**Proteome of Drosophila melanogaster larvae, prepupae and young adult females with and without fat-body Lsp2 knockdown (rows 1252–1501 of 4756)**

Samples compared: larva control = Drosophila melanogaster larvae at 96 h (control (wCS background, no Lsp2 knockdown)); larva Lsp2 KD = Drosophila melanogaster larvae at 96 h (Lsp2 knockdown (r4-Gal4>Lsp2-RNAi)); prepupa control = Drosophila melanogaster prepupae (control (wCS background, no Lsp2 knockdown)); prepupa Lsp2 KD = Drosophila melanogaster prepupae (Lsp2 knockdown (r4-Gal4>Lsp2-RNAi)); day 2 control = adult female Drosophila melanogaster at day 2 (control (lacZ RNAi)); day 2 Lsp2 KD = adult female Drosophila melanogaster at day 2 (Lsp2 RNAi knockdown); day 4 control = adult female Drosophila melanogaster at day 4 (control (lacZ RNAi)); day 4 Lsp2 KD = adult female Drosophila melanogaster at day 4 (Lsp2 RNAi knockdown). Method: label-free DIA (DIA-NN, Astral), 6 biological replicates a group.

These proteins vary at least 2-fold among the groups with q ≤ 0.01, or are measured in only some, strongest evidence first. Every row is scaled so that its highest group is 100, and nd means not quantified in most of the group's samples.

Gene	Name	larva control	larva Lsp2 KD	prepupa control	prepupa Lsp2 KD	day 2 control	day 2 Lsp2 KD	day 4 control	day 4 Lsp2 KD
Prosalpha1	Proteasome subunit alpha type-6	62	41	100	85	21	26	28	28
sona	Sol narae, isoform C	nd	nd	100	78	8	6	9	13
ClpP	ATP-dependent Clp protease proteolytic subunit	24	nd	27	30	88	84	99	100
Dmel\CG8064	GH01043p	84	100	38	41	29	28	27	24
BEST:CK00496	Uncharacterized protein, isoform A	100	94	55	53	30	27	29	26
wupA	Troponin I	95	100	43	41	26	25	25	25
exp	Expansion, isoform B	100	76	37	23	15	13	10	13
Sema1a	Semaphorin 1a, isoform G	27	27	26	27	100	92	93	99
GILT1	GILT-like protein 1	16	nd	38	39	89	83	95	100
Dmel\CG3397	GH17980p	26	26	100	74	52	78	67	86
Dmel\CG3702	LP05054p	100	90	52	54	26	27	33	34
GlnRS	Probable glutamine--tRNA ligase	91	100	50	46	26	28	28	27
Rsf1	RNA-binding protein Rsf1	45	61	18	20	60	53	100	98
Scp2	Calcium-binding protein	45	36	17	15	55	83	100	71
CG8775	glutamyl aminopeptidase	27	24	100	93	33	40	37	34
Polr1C	DNA-directed RNA polymerases I and III subunit RPAC1	69	100	34	27	18	21	19	16
l(3)neo43	Cytochrome c oxidase assembly protein COX16 homolog, mitochondrial	75	100	19	18	34	35	28	27
SPoCk	Calcium-transporting ATPase	41	42	17	18	100	100	85	88
lark	RNA-binding protein lark	27	26	46	47	98	100	94	95
Dcp-1	Caspase-1	89	100	28	30	20	21	22	22
mRpL33	Large ribosomal subunit protein bL33m	nd	nd	31	14	70	81	100	93
e	Beta-alanyl-bioamine nonribosomal peptide synthetase ebony	nd	nd	13	13	100	96	90	91
CG45076	Uncharacterized protein CG45076	33	26	100	84	53	56	45	49
mRpL20	Large ribosomal subunit protein bL20m	84	100	28	27	27	26	32	30
CT7856	RE68558p	100	72	72	61	27	23	29	30
SerRS	serine--tRNA ligase	90	100	57	59	28	30	26	27
Dmel\CG10472	RE65433p	71	100	60	96	nd	5	6	nd
ergic53	Ergic53, isoform A	100	93	79	77	27	28	27	27
Bka	Bekka	100	72	13	nd	15	14	14	14
gw	Protein Gawky	100	97	51	54	26	27	32	31
RpL5	Large ribosomal subunit protein uL18	92	100	69	56	27	30	29	27
EndoGI	Endonuclease G inhibitor, isoform A	27	27	89	100	31	36	41	41
AttC	Attacin-C	24	nd	49	100	nd	nd	8	4
MCTS1	Malignant T-cell-amplified sequence 1 homolog	23	19	100	97	74	86	90	94
bnb	Protein bangles and beads	28	100	21	80	75	68	79	91
Dmel\CG12177	RE18811p	58	68	22	36	59	62	99	100
Cda5	Chitin deacetylase-like 5, isoform B	61	57	26	20	100	99	63	87
UQCR-14	Cytochrome b-c1 complex subunit 7	63	63	33	21	91	100	85	93
Dmel\CG4942	LD38503p	nd	nd	1	8	100	90	93	95
Dmel\CG15255	Metalloendopeptidase	43	100	6	8	nd	nd	nd	nd
Dmel\CG3091	RH61816p	26	26	26	25	100	99	97	95
1A3	RE43539p	88	100	48	43	23	20	28	32
Polr2G	DNA-directed RNA polymerase II subunit RPB7	100	84	15	17	37	40	36	33
Cyp6w1	Probable cytochrome P450 6w1	100	78	15	14	45	44	45	44
RpS13	Small ribosomal subunit protein uS15	61	63	100	77	26	31	28	28
Prat	Amidophosphoribosyltransferase	72	100	42	46	24	24	25	23
GstE3	FI01423p	90	76	97	100	27	32	43	42
Dh31	Diuretic hormone class 2	nd	nd	15	14	100	81	63	57
anon-WO0140519.73	CG7953 protein	100	84	17	17	nd	nd	nd	nd
Cyp6a9	Cytochrome P450 6a9	10	34	23	19	85	96	95	100
awd	Nucleoside diphosphate kinase	100	78	60	74	25	21	26	23
Tep2	Thioester-containing protein 2, isoform D	27	29	80	100	35	34	41	37
Tspo	GH02075p	100	100	54	63	27	25	20	21
Actn	Alpha-actinin, sarcomeric	63	57	100	80	27	29	31	33
Ts	Thymidylate synthase	96	79	100	79	25	24	25	23
Tpi	Triosephosphate isomerase	28	27	100	70	82	85	93	94
Smyd5	Histone-lysine N-trimethyltransferase SMYD5	78	89	86	100	25	23	20	19
Hydr1	Alpha/beta hydrolase 1, isoform A	75	100	25	29	68	69	56	61
tgy	N-acetylgalactosaminide beta-1,3-galactosyltransferase	79	100	20	16	nd	5	nd	nd
mthl3	Probable G-protein coupled receptor Mth-like 3	66	100	63	80	10	nd	11	11
Dmel\CG4752	FI03324p	52	71	58	100	29	27	43	34
Ppm1	protein-serine/threonine phosphatase	18	18	37	35	88	76	100	90
Trabd	RE12073p	100	93	54	54	27	27	28	27
Dmel\CG14615	RE68036p	72	100	22	20	58	53	31	33
msi	Musashi, isoform D	nd	nd	29	20	93	87	89	100
Prm	Paramyosin, long form	54	51	100	85	28	32	27	32
cl	Thioredoxin domain-containing protein 17	71	74	31	27	92	85	98	100
mRpS30	GH05406p	90	100	40	35	28	27	36	34
Hnf4	Transcription factor HNF-4 homolog	100	96	27	35	37	38	37	35
Acbp2	Acyl-CoA-binding protein homolog	20	22	55	42	74	80	100	73
Dmel\CG4872	Ketimine reductase mu-crystallin	nd	nd	21	21	76	73	100	94
Dmel\CG4607	RH58543p	76	100	29	27	10	16	24	21
Dmel\CG11883	Uncharacterized protein, isoform C	44	47	27	27	81	83	100	97
Dmel\CG12945	Uncharacterized protein, isoform C	79	100	39	37	23	24	22	22
Gprk1	G protein-coupled receptor kinase 1	31	30	30	27	82	86	95	100
Dmel\CG4563	RE01528p	85	100	20	14	nd	nd	nd	nd
CG7872	DnaJ homolog subfamily C member 25 homolog	73	100	44	35	26	27	23	22
Mpi	mannose-6-phosphate isomerase	95	100	46	47	28	30	35	32
Pgd	6-phosphogluconate dehydrogenase, decarboxylating	89	80	94	100	32	33	33	28
SrpRalpha	Signal recognition particle receptor subunit alpha homolog	70	47	90	100	29	32	29	28
Dmel\CG1983	Pyridoxal phosphate homeostasis protein	63	100	41	55	25	26	28	29
BG:DS01368.1	Uncharacterized protein, isoform D	nd	nd	17	11	95	100	85	92
Dmel\CG2201	RE24176p	28	32	41	35	90	100	38	41
Veneno	Tudor domain-containing protein 1	94	100	46	48	28	29	49	49
Rab9	small monomeric GTPase	nd	nd	9	17	68	56	100	73
Samuel	SAM-motif ubiquitously expressed punctatedly localized protein, isoform D	62	100	33	77	11	14	14	13
grsm	Granny smith, isoform F	46	39	100	82	16	29	38	36
141233_at	LD47264p	nd	nd	82	100	nd	nd	6	7
anon-EST:fe1H12	Uncharacterized protein, isoform E	30	26	41	41	91	100	69	78
Chchd2	Coiled-coil-helix-coiled-coil-helix domain containing 2, isoform A	nd	nd	15	12	100	96	91	95
ATPsynF	Putative ATP synthase subunit f, mitochondrial	28	30	40	34	100	89	87	81
Ppcs	Phosphopantothenoylcysteine synthetase, isoform C	31	25	49	56	100	94	86	86
CG3364	GH17623p	20	30	50	52	98	98	100	96
CG5839	Aminopeptidase	93	100	15	17	nd	nd	nd	nd
BcDNA:GH18955	GH18955p	nd	nd	100	85	26	27	17	12
Dmel\CG1774	GH08048p	48	89	21	66	53	60	91	100
PEK	Eukaryotic translation initiation factor 2-alpha kinase	100	88	61	76	28	35	27	30
DNAlig1	DNA ligase 1	100	91	68	71	23	24	33	29
Tsf2	Transferrin 2	29	28	42	37	85	87	90	100
cib	Ciboulot, isoform A	37	31	100	97	31	28	32	30
Spt-I	Serine palmitoyltransferase 1	100	96	58	54	31	32	29	28
Cda4	Chitin deacetylase-like 4	55	49	100	60	47	40	19	27
OstDelta	Dolichyl-diphosphooligosaccharide--protein glycosyltransferase subunit 2	100	100	83	81	28	32	31	31
Fdh	Alcohol dehydrogenase class-3	40	28	100	88	27	31	34	30
Idgf6	Imaginal disk growth factor 6	35	27	100	82	54	53	37	32
mew	Integrin alpha-PS1	86	100	51	49	28	29	28	31
Dmel\CG10182	RE58966p	90	100	12	12	nd	nd	nd	nd
Tmem214	AT01533p	59	45	98	100	24	28	28	23
tud	Protein tudor	100	82	68	84	33	35	29	28
Alas	5-aminolevulinate synthase	100	87	20	28	18	19	35	40
CG42325	Uncharacterized protein, isoform A	100	89	22	15	25	34	25	37
Mcm6	DNA replication licensing factor Mcm6	62	43	100	99	26	23	33	32
ytr	U4/U6.U5 small nuclear ribonucleoprotein 27 kDa protein	65	100	49	63	22	22	24	26
Zip89B	FI18611p1	100	95	27	17	nd	nd	nd	nd
Clbn	Ribosome quality control complex subunit NEMF homolog	99	100	51	58	35	37	31	28
CG9332	Glyoxylate reductase/hydroxypyruvate reductase	100	66	76	84	20	17	36	35
ND-75	NADH-ubiquinone oxidoreductase 75 kDa subunit, mitochondrial	42	42	37	28	100	97	98	100
CDase	Neutral ceramidase	32	34	29	33	84	80	100	90
RpL10	Large ribosomal subunit protein uL16	100	88	41	33	21	22	23	22
Dmel\CG30158	FI21445p1	nd	nd	5	7	96	100	94	99
Acsl	long-chain-fatty-acid--CoA ligase	89	100	32	29	71	61	87	75
CG14621	Solute carrier family 35 member E1 homolog	nd	nd	13	nd	100	91	85	98
Atg3	Ubiquitin-like-conjugating enzyme ATG3	nd	nd	22	19	100	92	72	78
Vha100-4	V-type proton ATPase subunit a	73	100	20	14	nd	nd	nd	nd
RpS19b	Small ribosomal subunit protein eS19B	nd	47	100	nd	nd	8	11	14
Doa	Darkener of apricot, isoform R	92	66	100	86	38	36	26	30
Psat	Phosphoserine aminotransferase	26	44	38	64	71	79	100	84
eEF1alpha1	Elongation factor 1-alpha 1	29	25	100	84	46	56	48	46
GramD1B	GRAM domain containing 1B, isoform E	100	94	29	36	41	47	28	29
Naprt	Nicotinate phosphoribosyltransferase	29	32	53	49	96	95	96	100
GluProRS	Bifunctional glutamate/proline--tRNA ligase	89	100	52	65	32	33	32	29
Ak6	Adenylate kinase isoenzyme 6 homolog	100	79	43	51	22	32	15	16
vnc	N-terminal amino-acid N(alpha)-acetyltransferase NatA	96	100	42	43	26	26	30	31
GILT3	GILT-like protein 3	32	21	89	100	37	31	59	56
Eps-15	Epidermal growth factor receptor pathway substrate clone 15, isoform B	31	31	29	30	100	100	95	100
Dmel\CG9775	RE74585p	22	29	27	35	89	100	71	76
mRpS9	Mitochondrial ribosomal protein S9	100	98	56	58	27	29	46	45
GLaz	Glial lazarillo, isoform A	nd	nd	20	13	92	100	74	70
Synd	LD46328p	85	100	29	30	65	66	73	73
Dmel\CG9498	FI04444p	100	91	62	53	29	27	39	32
goe	Protein gone early	29	34	31	34	87	93	94	100
Dmel\CG2059	sn-1-specific diacylglycerol lipase ABHD11	34	40	16	20	100	82	73	67
Atf-2	LP09747p	31	nd	13	19	94	94	98	100
GCS2beta	Glucosidase 2 subunit beta	100	90	69	70	31	31	29	29
Dmel\CG32483	Retinoid-inducible serine carboxypeptidase	88	100	9	11	nd	nd	nd	nd
ATP8A	Phospholipid-transporting ATPase	31	38	30	29	100	95	86	87
cert	Ceramide transfer protein	90	100	38	63	31	29	32	33
Syx7	LD23667p	19	21	64	100	32	37	32	36
AMPdeam	AMP deaminase	30	29	80	100	47	49	62	57
Pym	Partner of Y14 and mago	100	98	53	66	27	26	30	29
Dmel\CG42798	Uncharacterized protein, isoform A	6	nd	100	47	nd	nd	nd	nd
ScsbetaG	Succinate--CoA ligase	31	29	72	100	48	46	59	57
Mdr49	Multidrug resistance protein homolog 49	84	90	98	100	28	26	25	25
Cyp4g15	Cytochrome P450 4g15	nd	nd	23	8	85	93	90	100
bchs	Blue cheese	nd	nd	26	27	86	81	96	100
Dmel\CG14671	Vacuolar ATPase assembly protein VMA22	96	100	33	44	26	30	25	30
fw	Furrowed, isoform A	nd	nd	30	24	99	100	68	73
vih	Ubiquitin-conjugating enzyme E2 C	68	46	100	86	24	22	23	20
Septin4	Septin	nd	nd	11	16	93	87	92	100
alpha-Est8	Carboxylic ester hydrolase	nd	45	19	53	88	87	100	85
spin	Protein spinster	100	96	63	93	21	22	25	17
Dmel\CG4592	Enoyl-CoA delta isomerase 1, mitochondrial	18	nd	97	100	35	39	47	42
Dmel\CG5001	Uncharacterized protein, isoform C	80	87	100	79	29	28	30	38
dre4	FACT complex subunit spt16	59	59	100	98	34	37	29	31
Prosbeta3	Proteasome subunit beta type-3	23	20	100	74	81	88	99	96
Ace	Carboxylic ester hydrolase	nd	nd	8	9	95	85	94	100
EG:140G11.5	Thioredoxin domain-containing protein 17	76	100	59	82	28	29	28	25
Ptp99A	protein-tyrosine-phosphatase	nd	nd	19	23	100	93	72	78
bero	UPAR/Ly6 domain-containing protein bero	25	29	43	40	87	100	92	100
Dmel\CG8173	RE25723p	nd	nd	100	89	8	nd	12	nd
shrb	Charged multivesicular body protein 4	87	100	53	70	32	31	29	28
robo2	FI23903p1	nd	nd	64	100	18	14	17	13
Dmel\CG1532	Uncharacterized protein, isoform A	95	100	60	57	34	35	31	29
santa-maria	Scavenger receptor acting in neural tissue and majority of rhodopsin is absent, isoform A	nd	nd	28	20	82	71	100	84
Dld	Dihydrolipoyl dehydrogenase	40	48	27	29	79	100	93	80
Dmel\CG5162	FI01450p	64	42	30	24	89	100	99	76
wal	Electron transfer flavoprotein subunit alpha	33	30	31	30	98	98	100	96
Rpn8	26S proteasome non-ATPase regulatory subunit 7	28	27	99	100	46	45	55	56
Tcs3	Probable tRNA N6-adenosine threonylcarbamoyltransferase	29	31	35	38	100	93	86	82
l(1)G0020	RNA cytidine acetyltransferase	100	73	66	73	29	31	29	26
Dmel\CG8187	LD35843p	51	58	29	34	95	100	93	89
heix	UbiA prenyltransferase domain-containing protein 1 homolog	79	100	37	33	24	24	19	20
Dmel\CG17738	GEO07177p1	100	67	9	11	nd	nd	nd	nd
ND-13A	NADH dehydrogenase [ubiquinone] iron-sulfur protein 6, mitochondrial	20	nd	78	41	98	100	96	97
CG13514	GEO10449p1	nd	nd	100	73	nd	nd	6	nd
Tsp	Thrombospondin, isoform A	51	47	29	34	98	89	100	99
Dmel\CG13893	RE68566p	100	67	82	91	35	38	30	31
AcCoAS	Acetyl-coenzyme A synthetase	29	29	49	100	53	58	57	54
Jwa	PRA1 family protein	100	74	61	52	25	23	21	19
GILT2	GILT-like protein 2	nd	nd	11	9	100	98	90	99
Dmel\CG3040	GM01152p	25	20	43	48	99	100	84	82
Mybbp1A	Myb-binding protein 1A	95	100	47	43	30	29	33	28
UGP	UTP--glucose-1-phosphate uridylyltransferase	34	29	44	46	69	67	100	85
Syx1A	Syntaxin-1A	38	46	25	21	67	61	84	100
flap	Flapper, isoform A	33	30	32	33	100	90	83	84
Dmel\CG9702	Uncharacterized protein, isoform C	70	100	17	14	nd	nd	nd	nd
janA	Sex-regulated protein janus-A	25	24	16	20	100	83	78	68
Prp19	Pre-mRNA-processing factor 19	26	31	77	68	96	94	94	100
Non3	Ribosome production factor 2 homolog	62	64	100	84	36	36	33	26
l(1)G0289	LD40707p	100	90	62	83	26	25	26	24
Nipsnap	Protein NipSnap	33	27	43	47	81	85	100	85
Dmel\CG6908	Uncharacterized protein, isoform B	100	43	63	37	25	30	28	29
BicD	Protein bicaudal D	100	89	50	46	32	35	30	32
Gmap	Golgi microtubule-associated protein, isoform D	100	84	71	78	34	36	30	30
RpL23A	FI01658p	26	23	100	92	50	48	47	45
alt	Aluminum tubes, isoform G	51	48	98	100	30	31	33	32
Hex-A	Phosphotransferase	34	42	34	30	79	90	97	100
uri	Unconventional prefoldin RPB5 interactor-like protein	41	nd	90	100	21	19	29	27
Dmel\CG2915	Zinc carboxypeptidase A 1	40	34	79	100	31	32	30	25
unmet	Carnosine N-methyltransferase unmet	78	100	53	75	24	24	27	26
lwr	Dorsal interacting protein 4	25	19	70	69	100	84	69	75
Alk	Anaplastic lymphoma kinase, isoform A	46	41	34	24	100	92	79	83
eIF3g1	Eukaryotic translation initiation factor 3 subunit G-1	95	100	34	36	30	31	32	32
Fbl6	F-box and leucine-rich repeat protein 6, isoform A	30	33	35	34	90	91	93	100
Dmel\CG3277	Protein kinase domain-containing protein	100	70	35	41	15	14	12	11
Dmel\CG9664	Uncharacterized protein, isoform D	26	23	100	89	27	26	45	41
l(1)G0320	Translocon-associated protein subunit alpha	100	47	74	69	13	18	14	15
lectin-24A	Lectin-24A	32	100	5	7	nd	nd	nd	nd
unc-104	Kinesin-like protein unc-104	41	44	32	30	87	90	95	100
mIF3	Mitochondrial translation initiation factor 3, isoform C	100	77	87	72	20	21	25	29
Dmel\CG18259	FI13061p	29	23	76	68	100	98	94	97
eEF1gamma	Elongation factor 1-gamma	91	100	72	59	30	33	33	32
eEF1delta	Probable elongation factor 1-delta	87	80	100	79	30	31	37	34
NimC1	Nimrod C1, isoform A	53	54	92	100	24	27	17	29
Qsox1	Sulfhydryl oxidase	52	60	68	100	42	43	35	29
Orp8	Oxysterol-binding protein	42	43	30	34	100	95	93	95
porin	Voltage-dependent anion-selective channel	30	33	34	35	100	96	94	95
bw	Protein brown	nd	27	19	55	100	93	82	91
Dmel\CG14752	MIP13653p	nd	nd	4	100	49	29	20	20
Dmel\CG3987	GH09123p	81	100	34	42	11	24	nd	16
Cbp80	Nuclear cap-binding protein subunit 1	39	30	33	36	86	87	91	100
Dhfr	Dihydrofolate reductase	nd	nd	13	16	79	100	74	88
Dmel\CG5726	RE28271p	100	99	74	79	27	29	29	32
Rbcn-3B	Rabconnectin-3B, isoform A	37	37	27	24	92	93	97	100
FeCh	Ferrochelatase, mitochondrial	51	62	30	40	100	95	86	91
Dmel\CG4259	SD22430p	100	67	15	9	8	18	17	20
CG10727	Uncharacterized protein, isoform A	100	26	42	24	83	86	63	62
Srr	L-serine deaminase	100	68	38	48	16	18	29	19
EP(2)2054	Uncharacterized protein, isoform B	94	97	77	100	30	28	45	44
ATPsynbetaL	ATP synthase subunit beta	24	41	100	nd	nd	2	nd	nd
15010468	Haloacid dehalogenase-like hydrolase domain-containing protein 2	53	58	30	41	100	95	89	93
Dmel\CG5114	GM02567p	91	100	33	24	56	47	44	39
DS03431.1	Transporter	92	84	100	93	22	22	31	30
Drat	CG1600-PA	43	41	34	28	90	90	91	100
Cnx99A	Calnexin 99A, isoform A	33	25	41	35	100	96	85	88
CysRS	Cysteine--tRNA ligase, cytoplasmic	100	87	75	77	34	36	31	31
Mad	Protein mothers against dpp	nd	nd	81	100	22	22	22	20
Cbp53E	Calbindin-32	25	32	26	25	80	98	88	100
Sodh1	Sorbitol dehydrogenase	27	21	64	43	45	41	100	60
Dmel\CG8738	Peptidase S1 domain-containing protein	81	100	75	52	30	28	26	23